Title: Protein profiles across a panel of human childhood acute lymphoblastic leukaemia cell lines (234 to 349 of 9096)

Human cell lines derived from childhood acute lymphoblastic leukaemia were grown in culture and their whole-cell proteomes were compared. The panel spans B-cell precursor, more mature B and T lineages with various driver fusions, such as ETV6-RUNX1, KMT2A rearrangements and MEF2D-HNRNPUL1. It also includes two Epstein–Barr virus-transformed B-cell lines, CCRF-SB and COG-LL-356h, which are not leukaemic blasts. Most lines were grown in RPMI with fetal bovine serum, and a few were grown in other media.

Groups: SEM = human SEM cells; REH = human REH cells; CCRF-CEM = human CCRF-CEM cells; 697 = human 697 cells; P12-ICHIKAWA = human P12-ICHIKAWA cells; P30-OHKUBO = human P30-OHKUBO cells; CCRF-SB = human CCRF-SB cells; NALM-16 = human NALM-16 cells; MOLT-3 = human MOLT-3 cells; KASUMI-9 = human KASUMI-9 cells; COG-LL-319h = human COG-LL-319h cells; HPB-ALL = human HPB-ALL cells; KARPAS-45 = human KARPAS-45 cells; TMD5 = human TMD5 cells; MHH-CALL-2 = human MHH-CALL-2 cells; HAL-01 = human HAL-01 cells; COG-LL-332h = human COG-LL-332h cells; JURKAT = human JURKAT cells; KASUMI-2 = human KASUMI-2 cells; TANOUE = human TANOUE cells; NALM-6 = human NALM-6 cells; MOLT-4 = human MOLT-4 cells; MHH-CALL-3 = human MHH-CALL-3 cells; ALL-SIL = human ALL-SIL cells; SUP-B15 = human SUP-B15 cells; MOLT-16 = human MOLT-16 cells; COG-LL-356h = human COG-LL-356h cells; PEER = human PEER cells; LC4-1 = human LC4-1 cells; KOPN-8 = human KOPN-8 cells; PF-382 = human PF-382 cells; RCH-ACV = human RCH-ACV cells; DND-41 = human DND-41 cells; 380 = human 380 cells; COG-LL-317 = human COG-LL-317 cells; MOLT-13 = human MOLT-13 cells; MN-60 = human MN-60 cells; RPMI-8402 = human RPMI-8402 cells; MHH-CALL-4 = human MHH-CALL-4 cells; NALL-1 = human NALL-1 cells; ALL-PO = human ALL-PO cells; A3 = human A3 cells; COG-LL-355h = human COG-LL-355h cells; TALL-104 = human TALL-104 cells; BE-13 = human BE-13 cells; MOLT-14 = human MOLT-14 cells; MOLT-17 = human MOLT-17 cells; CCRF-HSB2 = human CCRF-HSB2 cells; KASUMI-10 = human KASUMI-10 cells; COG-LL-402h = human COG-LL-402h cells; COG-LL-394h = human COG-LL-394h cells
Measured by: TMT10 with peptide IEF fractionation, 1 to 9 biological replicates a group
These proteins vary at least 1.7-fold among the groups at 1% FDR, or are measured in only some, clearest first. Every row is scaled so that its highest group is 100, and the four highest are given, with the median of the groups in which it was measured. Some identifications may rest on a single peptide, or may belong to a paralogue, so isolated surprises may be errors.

CRIP1 (Cysteine-rich protein 1) [P50238]: CCRF-HSB2 (100), COG-LL-394h (95), TALL-104 (83), MHH-CALL-2 (83), median of 51 (20); QNG1 (Queuosine 5'-phosphate N-glycosylase/hydrolase) [Q5T6V5]: HPB-ALL (100), PF-382 (89), CCRF-SB (84), DND-41 (76), median of 51 (19); SH3BP1 (SH3 domain-binding protein 1) [Q9Y3L3]: TALL-104 (100), CCRF-SB (44), COG-LL-394h (41), COG-LL-356h (41), median of 51 (20); RGPD1 (RANBP2 like and GRIP domain containing 1) [ENSP00000381253.3]: ALL-SIL (100), DND-41 (86), HPB-ALL (69), MOLT-14 (65), median of 51 (12); CRACD (capping protein inhibiting regulator of actin dynamics) [ENSP00000444006.1]: KASUMI-2 (100), COG-LL-402h (91), KARPAS-45 (80), BE-13 (78), median of 51 (38); HEBP1 (Heme-binding protein 1) [Q9NRV9]: ALL-PO (100), COG-LL-355h (95), KASUMI-10 (83), TMD5 (83), median of 51 (38); RGS3 (Regulator of G-protein signaling 3) [P49796]: TALL-104 (100), CCRF-SB (65), MOLT-16 (29), COG-LL-356h (29), median of 51 (9); CHST2 (Carbohydrate sulfotransferase 2) [Q9Y4C5]: DND-41 (100), NALM-6 (69), ALL-SIL (57), COG-LL-355h (46), median of 51 (13); RPS6KA5 (Ribosomal protein S6 kinase alpha-5) [O75582]: TALL-104 (100), KOPN-8 (48), COG-LL-394h (46), COG-LL-332h (34), median of 51 (16); DNAJC6 (Auxilin) [O75061]: TANOUE (100), ALL-PO (37), JURKAT (36), A3 (34), median of 51 (13); SMAD1 (Mothers against decapentaplegic homolog 1) [Q15797]: NALM-6 (100), TANOUE (88), MN-60 (68), COG-LL-402h (65), median of 51 (38); KANK1 (KN motif and ankyrin repeat domain-containing protein 1) [Q14678]: 697 (100), KASUMI-2 (99), RCH-ACV (57), COG-LL-319h (53), median of 51 (10); AFF3 (AF4/FMR2 family member 3) [P51826]: 380 (100), COG-LL-394h (67), MHH-CALL-4 (62), MN-60 (60), median of 51 (34); PIK3R6 (Phosphoinositide 3-kinase regulatory subunit 6) [Q5UE93]: COG-LL-356h (100), SUP-B15 (89), TALL-104 (55), CCRF-SB (50), median of 51 (12); HLA-DPA1 (HLA class II histocompatibility antigen, DP alpha 1 chain) [P20036]: COG-LL-355h (100), MHH-CALL-4 (64), 380 (64), COG-LL-356h (58), median of 51 (18); NCALD (Neurocalcin-delta) [P61601]: ALL-SIL (100), TALL-104 (86), CCRF-SB (82), TMD5 (67), median of 51 (10); MPZL1 (Myelin protein zero-like protein 1) [O95297]: MN-60 (100), ALL-PO (51), TANOUE (49), SEM (46), median of 51 (21); CD96 (CD96 molecule) [ENSP00000417152.1]: TALL-104 (100), P12-ICHIKAWA (78), 697 (62), CCRF-HSB2 (61), median of 51 (21); IRS2 (Insulin receptor substrate 2) [Q9Y4H2]: MHH-CALL-4 (100), COG-LL-355h (97), TMD5 (93), ALL-SIL (76), median of 51 (32); CD82 (CD82 antigen) [P27701]: COG-LL-356h (100), CCRF-SB (77), MOLT-13 (76), A3 (75), median of 51 (17); PRR5L (Proline-rich protein 5-like) [Q6MZQ0]: COG-LL-394h (100), MHH-CALL-4 (89), KASUMI-2 (62), MHH-CALL-3 (61), median of 49 (11); F2R (Proteinase-activated receptor 1) [P25116]: NALM-16 (100), ALL-SIL (84), CCRF-HSB2 (80), RPMI-8402 (59), median of 49 (10); ACSL5 (Long-chain-fatty-acid--CoA ligase 5) [Q9ULC5]: COG-LL-394h (100), TALL-104 (96), COG-LL-356h (83), CCRF-SB (78), median of 51 (46).
CYLD (Ubiquitin carboxyl-terminal hydrolase CYLD) [Q9NQC7]: TALL-104 (100), CCRF-SB (69), COG-LL-356h (61), KASUMI-10 (51), median of 51 (26); CD48 (CD48 antigen) [P09326]: TALL-104 (100), COG-LL-356h (87), CCRF-SB (81), MN-60 (43), median of 51 (17); MAGED1 (Melanoma-associated antigen D1) [Q9Y5V3]: TANOUE (100), RCH-ACV (81), BE-13 (77), NALM-16 (71), median of 51 (40); PLEKHA1 (Pleckstrin homology domain-containing family A member 1) [Q9HB21]: MOLT-3 (100), KARPAS-45 (79), DND-41 (66), JURKAT (65), median of 51 (16); GIMAP7 (GTPase IMAP family member 7) [Q8NHV1]: RPMI-8402 (100), TALL-104 (76), BE-13 (65), PEER (56), median of 51 (6); ADA (Adenosine deaminase) [P00813]: MOLT-3 (100), A3 (81), DND-41 (81), HPB-ALL (80), median of 51 (21); NRIP1 (Nuclear receptor-interacting protein 1) [P48552]: RCH-ACV (100), MHH-CALL-3 (70), ALL-PO (69), 697 (68), median of 51 (25); PCYT1B (Choline-phosphate cytidylyltransferase B) [Q9Y5K3]: RPMI-8402 (100), BE-13 (57), MOLT-4 (52), P12-ICHIKAWA (50), median of 46 (10); SNX20 (Sorting nexin-20) [Q7Z614]: TALL-104 (100), KASUMI-10 (90), COG-LL-356h (49), CCRF-SB (46), median of 51 (24); LZTS1 (Leucine zipper putative tumor suppressor 1) [Q9Y250]: TALL-104 (100), DND-41 (72), KASUMI-9 (60), COG-LL-394h (56), median of 51 (19); STX3 (Syntaxin-3) [Q13277]: TALL-104 (100), SEM (28), KASUMI-2 (25), SUP-B15 (25), median of 51 (13); CPQ (Carboxypeptidase Q) [Q9Y646]: MOLT-13 (100), CCRF-CEM (92), P12-ICHIKAWA (82), PF-382 (80), median of 51 (16); LYST (Lysosomal-trafficking regulator) [Q99698]: TMD5 (100), KASUMI-10 (47), HPB-ALL (43), LC4-1 (39), median of 51 (20); TCEAL1 (Transcription elongation factor A protein-like 1) [Q15170]: NALM-16 (100), TMD5 (96), KASUMI-10 (95), COG-LL-394h (90), median of 51 (55); PAIP2B (Polyadenylate-binding protein-interacting protein 2B) [Q9ULR5]: MOLT-17 (100), MOLT-16 (70), SEM (65), CCRF-HSB2 (64), median of 51 (29); PODXL (Podocalyxin) [O00592]: SUP-B15 (100), 697 (97), SEM (90), ALL-PO (83), median of 51 (38); DUSP1 (Dual specificity protein phosphatase 1) [P28562]: REH (100), P30-OHKUBO (68), NALM-6 (61), COG-LL-319h (49), median of 51 (14); RAB37 (Ras-related protein Rab-37) [Q96AX2]: MOLT-13 (100), PEER (80), MOLT-14 (71), ALL-SIL (70), median of 51 (16); GLB1L2 (galactosidase beta 1 like 2) [ENSP00000344659.6]: RPMI-8402 (100), P12-ICHIKAWA (70), JURKAT (55), MOLT-3 (36), median of 47 (7); IL16 (Pro-interleukin-16) [Q14005]: TALL-104 (100), 380 (44), CCRF-SB (42), COG-LL-355h (38), median of 51 (20); HLA-F (HLA class I histocompatibility antigen, alpha chain F) [P30511]: CCRF-SB (100), COG-LL-356h (95), TALL-104 (85), COG-LL-355h (73), median of 51 (18); AKAP12 (A-kinase anchor protein 12) [Q02952]: RCH-ACV (100), KASUMI-2 (85), SUP-B15 (82), COG-LL-355h (76), median of 51 (14); CYTIP (Cytohesin-interacting protein) [O60759]: COG-LL-356h (100), TALL-104 (96), 380 (83), MOLT-16 (83), median of 51 (15).
MAML2 (Mastermind-like protein 2) [Q8IZL2]: COG-LL-355h (100), KOPN-8 (70), SUP-B15 (64), COG-LL-356h (63), median of 51 (19); BTK (Tyrosine-protein kinase BTK) [Q06187]: 380 (100), COG-LL-319h (99), MN-60 (98), KASUMI-10 (97), median of 51 (43); ASPH (Aspartyl/asparaginyl beta-hydroxylase) [Q12797]: 697 (100), NALL-1 (99), ALL-PO (89), TMD5 (86), median of 51 (41); OAS2 (2'-5'-oligoadenylate synthase 2) [P29728]: COG-LL-356h (100), CCRF-SB (85), MN-60 (83), TALL-104 (44), median of 51 (17); CSRP2 (Cysteine and glycine-rich protein 2) [Q16527]: ALL-PO (100), NALM-16 (90), COG-LL-402h (88), TMD5 (68), median of 51 (16); SCML2 (Sex comb on midleg-like protein 2) [Q9UQR0]: NALL-1 (100), ALL-PO (98), MHH-CALL-3 (91), COG-LL-355h (87), median of 51 (59); CLGN (Calmegin) [O14967]: ALL-SIL (100), RPMI-8402 (84), PEER (79), BE-13 (72), median of 51 (23); NAV1 (Neuron navigator 1) [Q8NEY1]: SUP-B15 (100), RCH-ACV (87), COG-LL-402h (81), MHH-CALL-4 (80), median of 51 (19); RAG2 (V(D)J recombination-activating protein 2) [P55895]: COG-LL-402h (100), REH (96), MHH-CALL-4 (76), COG-LL-319h (54), median of 51 (21); FNDC3B (Fibronectin type III domain-containing protein 3B) [Q53EP0]: TALL-104 (100), KASUMI-2 (84), MHH-CALL-3 (68), 697 (61), median of 51 (20); NPEPL1 (Probable aminopeptidase NPEPL1) [Q8NDH3]: TALL-104 (100), DND-41 (86), ALL-SIL (82), HPB-ALL (73), median of 51 (17); PAG1 (Phosphoprotein associated with glycosphingolipid-enriched microdomains 1) [Q9NWQ8]: SUP-B15 (100), NALM-6 (62), COG-LL-355h (61), MHH-CALL-2 (58), median of 51 (22); GAB2 (GRB2-associated-binding protein 2) [Q9UQC2]: ALL-SIL (100), TMD5 (60), PEER (58), DND-41 (58), median of 51 (28); NR3C1 (Glucocorticoid receptor) [P04150]: ALL-PO (100), TMD5 (67), NALL-1 (59), SUP-B15 (58), median of 51 (32); PTEN (Phosphatidylinositol 3,4,5-trisphosphate 3-phosphatase and dual-specificity protein phosphatase PTEN) [P60484]: MOLT-13 (100), PEER (93), COG-LL-394h (80), BE-13 (78), median of 51 (35); SERPINB9 (Serpin B9) [P50453]: COG-LL-394h (100), MN-60 (82), CCRF-SB (81), COG-LL-356h (73), median of 51 (10); ARHGEF3 (Rho guanine nucleotide exchange factor 3) [ENSP00000418826.1]: TALL-104 (100), TMD5 (54), MOLT-17 (39), COG-LL-332h (37), median of 51 (15); PTP4A3 (Protein tyrosine phosphatase type IVA 3) [O75365]: COG-LL-394h (100), COG-LL-355h (98), 697 (91), REH (88), median of 51 (29); PPM1E (Protein phosphatase 1E) [Q8WY54]: PF-382 (100), MOLT-4 (97), A3 (96), COG-LL-402h (95), median of 51 (22); RIPOR1 (Rho family-interacting cell polarization regulator 1) [Q6ZS17]: RPMI-8402 (100), NALL-1 (88), CCRF-CEM (62), TANOUE (61), median of 51 (39); RAB11FIP1 (Rab11 family-interacting protein 1) [Q6WKZ4]: TALL-104 (100), COG-LL-332h (90), DND-41 (84), BE-13 (64), median of 51 (31); NAPRT (Nicotinate phosphoribosyltransferase) [Q6XQN6]: COG-LL-394h (100), COG-LL-355h (89), MHH-CALL-2 (66), COG-LL-402h (65), median of 51 (34); PGM2L1 (Glucose 1,6-bisphosphate synthase) [Q6PCE3]: COG-LL-317 (100), PF-382 (84), P12-ICHIKAWA (83), BE-13 (82), median of 51 (33).
LCP2 (Lymphocyte cytosolic protein 2) [Q13094]: TALL-104 (100), MOLT-16 (70), COG-LL-317 (63), CCRF-HSB2 (58), median of 51 (20); EPB41L5 (Band 4.1-like protein 5) [Q9HCM4]: 697 (100), PF-382 (83), JURKAT (73), KARPAS-45 (64), median of 51 (33); IFI30 (Gamma-interferon-inducible lysosomal thiol reductase) [P13284]: KASUMI-10 (100), COG-LL-356h (71), CCRF-SB (70), MHH-CALL-4 (56), median of 51 (14); MPP7 (MAGUK p55 subfamily member 7) [Q5T2T1]: 697 (100), COG-LL-402h (100), KASUMI-2 (99), COG-LL-319h (79), median of 51 (16); TFDP1 (Transcription factor Dp-1) [Q14186]: 380 (100), MN-60 (96), MHH-CALL-2 (90), NALL-1 (86), median of 51 (58); NIBAN1 (Protein Niban 1) [Q9BZQ8]: TALL-104 (100), COG-LL-394h (70), KASUMI-2 (55), COG-LL-356h (53), median of 51 (15); NXN (Nucleoredoxin) [Q6DKJ4]: KARPAS-45 (100), 380 (98), RCH-ACV (67), 697 (63), median of 51 (13); DENND3 (DENN domain containing 3) [ENSP00000428276.1]: SUP-B15 (100), KASUMI-10 (77), COG-LL-394h (77), TALL-104 (68), median of 51 (31); CAP2 (Adenylyl cyclase-associated protein 2) [P40123]: 697 (100), COG-LL-402h (72), TMD5 (68), COG-LL-319h (66), median of 51 (11); EVL (Ena/VASP-like protein) [Q9UI08]: TALL-104 (100), ALL-SIL (89), DND-41 (63), PEER (58), median of 51 (20); MBP (Myelin basic protein) [P02686]: TALL-104 (100), DND-41 (72), COG-LL-402h (58), CCRF-HSB2 (57), median of 51 (34); GNG7 (Guanine nucleotide-binding protein G(I)/G(S)/G(O) subunit gamma-7) [O60262]: MHH-CALL-4 (100), 380 (98), COG-LL-355h (94), NALL-1 (66), median of 51 (28); DPCD (Protein DPCD) [Q9BVM2]: MOLT-14 (100), PEER (84), TANOUE (52), MOLT-17 (51), median of 51 (30); TFEB (Transcription factor EB) [P19484]: COG-LL-356h (100), CCRF-SB (83), KASUMI-2 (76), P30-OHKUBO (63), median of 51 (36); MYO1F (myosin IF) [ENSP00000481682.1]: TALL-104 (100), KASUMI-10 (54), CCRF-HSB2 (44), KOPN-8 (37), median of 51 (15); ENG (Endoglin) [P17813]: SUP-B15 (100), ALL-PO (63), 697 (39), COG-LL-355h (37), median of 51 (11); DGKA (Diacylglycerol kinase alpha) [P23743]: MOLT-14 (100), MOLT-13 (98), COG-LL-317 (92), P12-ICHIKAWA (78), median of 51 (43); FKBP4 (Peptidyl-prolyl cis-trans isomerase FKBP4) [Q02790]: RPMI-8402 (100), MOLT-16 (93), A3 (71), JURKAT (71), median of 51 (44); IRF8 (Interferon regulatory factor 8) [Q02556]: KASUMI-10 (100), MN-60 (90), SEM (70), TMD5 (61), median of 51 (16); GRAP2 (GRB2-related adapter protein 2) [O75791]: COG-LL-317 (100), TALL-104 (90), ALL-SIL (55), BE-13 (53), median of 51 (14); ANKMY2 (Ankyrin repeat and MYND domain-containing protein 2) [Q8IV38]: PEER (100), A3 (86), BE-13 (74), MOLT-16 (70), median of 51 (48); STK38L (Serine/threonine-protein kinase 38-like) [Q9Y2H1]: COG-LL-356h (100), CCRF-SB (92), COG-LL-402h (59), KASUMI-10 (54), median of 51 (37); DIAPH2 (diaphanous related formin 2) [ENSP00000348082.4]: KASUMI-10 (100), CCRF-CEM (79), ALL-SIL (76), ALL-PO (71), median of 51 (59).
CD3D (T-cell surface glycoprotein CD3 delta chain) [P04234]: TALL-104 (100), MOLT-16 (98), COG-LL-317 (93), DND-41 (83), median of 51 (19); GYG1 (Glycogenin-1) [P46976]: TALL-104 (100), HPB-ALL (35), MN-60 (29), TANOUE (28), median of 51 (18); MYO6 (myosin VI) [ENSP00000358992.1]: KOPN-8 (100), COG-LL-356h (30), NALM-16 (27), MOLT-14 (23), median of 51 (5); RAB29 (Ras-related protein Rab-7L1) [O14966]: TALL-104 (100), CCRF-SB (73), COG-LL-356h (51), COG-LL-355h (41), median of 51 (24); BCAT1 (Branched-chain-amino-acid aminotransferase, cytosolic) [P54687]: KASUMI-9 (100), KARPAS-45 (61), P30-OHKUBO (55), RCH-ACV (49), median of 51 (15); FES (Tyrosine-protein kinase Fes/Fps) [P07332]: KASUMI-10 (100), COG-LL-394h (92), MHH-CALL-2 (88), KOPN-8 (74), median of 51 (23); SPECC1 (Cytospin-B) [Q5M775]: COG-LL-355h (100), MOLT-16 (97), COG-LL-356h (87), COG-LL-394h (68), median of 51 (29); PXDN (Peroxidasin homolog) [Q92626]: SUP-B15 (100), MHH-CALL-3 (91), COG-LL-402h (67), HAL-01 (65), median of 51 (32); DPY19L1 (dpy-19 like C-mannosyltransferase 1) [ENSP00000490722.1]: TALL-104 (100), COG-LL-394h (85), LC4-1 (69), PEER (67), median of 51 (45); MELTF (Melanotransferrin) [P08582]: KASUMI-2 (100), MHH-CALL-2 (82), TMD5 (73), KASUMI-10 (64), median of 51 (17); CRYBG1 (Beta/gamma crystallin domain-containing protein 1) [Q9Y4K1]: A3 (100), KARPAS-45 (76), JURKAT (60), CCRF-SB (58), median of 51 (32); SLC12A6 (Solute carrier family 12 member 6) [Q9UHW9]: MOLT-16 (100), MOLT-17 (20), ALL-SIL (19), CCRF-HSB2 (19), median of 51 (10); RAB34 (Ras-related protein Rab-34) [Q9BZG1]: COG-LL-394h (100), SEM (83), NALL-1 (81), RCH-ACV (68), median of 51 (19); TRANK1 (tetratricopeptide repeat and ankyrin repeat containing 1) [ENSP00000494480.1]: MN-60 (100), COG-LL-394h (56), COG-LL-355h (49), TMD5 (44), median of 51 (19); TTC28 (Tetratricopeptide repeat protein 28) [Q96AY4]: ALL-PO (100), COG-LL-355h (96), KOPN-8 (93), HAL-01 (91), median of 51 (21); PRXL2A (Peroxiredoxin-like 2A) [Q9BRX8]: P30-OHKUBO (100), COG-LL-394h (93), 697 (92), KASUMI-9 (92), median of 51 (41); OCC1 (Overexpressed in colon carcinoma 1 protein) [Q8TAD7]: KOPN-8 (100), KASUMI-10 (95), CCRF-CEM (82), COG-LL-317 (77), median of 51 (27); PMS2 (Mismatch repair endonuclease PMS2) [P54278]: PEER (100), MOLT-14 (88), A3 (83), MOLT-13 (79), median of 51 (57); CR2 (Complement receptor type 2) [P20023]: MOLT-14 (100), COG-LL-356h (94), HPB-ALL (76), MOLT-13 (59), median of 51 (9); SNTB1 (Beta-1-syntrophin) [Q13884]: TALL-104 (100), MHH-CALL-2 (78), NALM-6 (66), 697 (62), median of 51 (27); TMEM154 (transmembrane protein 154) [ENSP00000482376.1]: MHH-CALL-4 (100), COG-LL-394h (52), MN-60 (41), CCRF-SB (40), median of 51 (14); ADGRE2 (Adhesion G protein-coupled receptor E2) [Q9UHX3]: RPMI-8402 (100), TMD5 (55), ALL-PO (46), KASUMI-10 (46), median of 51 (10); STK10 (Serine/threonine-protein kinase 10) [O94804]: TALL-104 (100), COG-LL-394h (51), CCRF-HSB2 (51), CCRF-SB (46), median of 51 (29).
NECTIN3 (Nectin-3) [Q9NQS3]: DND-41 (100), SEM (57), ALL-SIL (56), P12-ICHIKAWA (42), median of 51 (12).